## Human plasma lipids before and 2 and 4 hours after a borage oil meal or a control fat meal

Healthy adults ate a test meal containing either borage oil, which is rich in gamma-linolenic acid (GLA, 18:3n-6), or a control fat blend of corn, safflower, sunflower and olive oils, in a blinded crossover design. Each person took part in both arms. Plasma was collected before the meal and 2 and 4 hours afterwards, and lipids were extracted and measured by reversed-phase LC–QTOF in positive ion mode against internal standards. Dietary fat is absorbed and enters the blood mainly as triglycerides in chylomicrons, so plasma triglycerides rise over the hours after a fatty meal.

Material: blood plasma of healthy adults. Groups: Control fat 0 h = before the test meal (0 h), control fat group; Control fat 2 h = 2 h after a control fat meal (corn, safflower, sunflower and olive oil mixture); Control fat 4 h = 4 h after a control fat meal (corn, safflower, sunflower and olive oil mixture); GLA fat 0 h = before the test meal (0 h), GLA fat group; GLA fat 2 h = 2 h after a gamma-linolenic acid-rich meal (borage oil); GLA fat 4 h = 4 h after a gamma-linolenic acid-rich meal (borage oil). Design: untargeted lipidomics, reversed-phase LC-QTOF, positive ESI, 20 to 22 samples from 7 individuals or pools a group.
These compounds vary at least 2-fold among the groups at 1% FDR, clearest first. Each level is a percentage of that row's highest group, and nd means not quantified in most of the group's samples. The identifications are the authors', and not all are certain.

compound	Control fat 0 h	Control fat 2 h	Control fat 4 h	GLA fat 0 h	GLA fat 2 h	GLA fat 4 h
TG 54:8	2	2	3	2	100	97
TG 48:5	2	22	14	2	100	91
TG 42:2	2	100	54	2	88	55
TG 58:4	4	6	6	4	100	76
TG 60:4	4	14	10	6	100	81
TG 48:4	3	78	49	4	100	86
TG 42:3	4	32	19	5	100	79
TG 58:5	5	12	10	6	100	85
TG 58:3	8	41	30	8	100	72
TG 60:6	9	12	12	10	100	76
TG 60:5	11	18	18	13	100	80
TG 42:1	7	100	53	7	53	36
TG 44:2	6	100	57	6	83	57
TG 60:3	9	44	37	9	100	80
TG 54:7	7	17	16	7	100	96
TG 46:3	7	56	37	7	100	82
TG 46:2	6	100	59	7	83	62
TG 48:3	6	100	64	9	68	56
TG 62:4	10	20	15	12	100	81
TG 46:4	7	83	45	8	100	78
TG 46:5	10	23	12	11	100	76
TG 50:6	10	41	33	11	99	100
TG 52:6	10	13	14	11	100	98
TG 58:2	14	71	52	14	100	76
TG 56:2	16	75	54	19	100	74
TG 40:1	15	100	53	14	65	33
TG 62:3	21	40	37	22	100	85
LPC 18:3	22	24	9	16	62	100
TG 46:1	10	100	64	11	58	41
TG 44:1	13	100	60	13	60	42
TG 64:3	28	35	32	30	100	86
TG 56:3	18	44	34	18	100	74
TG 50:5	11	31	29	12	88	100
TG 40:0	23	100	59	22	79	53
TG 56:10	26	30	29	26	73	100
TG 56:4	19	37	34	19	100	85
TG 54:6	14	50	41	14	100	95
TG 56:9	21	28	28	25	77	100
TG 52:5	15	31	30	16	82	100
TG 60:2	27	92	71	30	100	71
TG 44:0	23	100	58	23	86	59
TG 42:0	27	100	59	27	82	54
DG 36:5	36	35	35	36	77	100
TG 56:1	31	100	80	33	93	67
TG 58:6	31	36	41	34	100	99
TG 54:4	29	100	85	27	65	53
TG 54:5	24	100	86	26	79	68
TG 58:1	44	100	79	47	83	63
TG 62:2	53	88	68	40	100	73
PC 34:3	44	56	59	54	80	100
TG 60:1	41	100	80	46	81	69

Both fasting baselines are low for most triglycerides shown, which then rise after either meal. Highly unsaturated species such as TG 54:8 and TG 54:7, along with LPC 18:3 and DG 36:5, are elevated almost only after the borage oil meal, consistent with GLA-containing acyl chains from the oil. Shorter, less unsaturated triglycerides (such as TG 40:1, TG 42:1, TG 44:2, TG 46:2 and TG 48:3) peak 2 hours after the control meal and are also raised after borage oil. Names give only summed composition, so 18:3 chains cannot be assigned to GLA rather than alpha-linolenic acid from the lipid names alone. The 20–22 samples per group are repeat test days from the same 7 people, not independent individuals.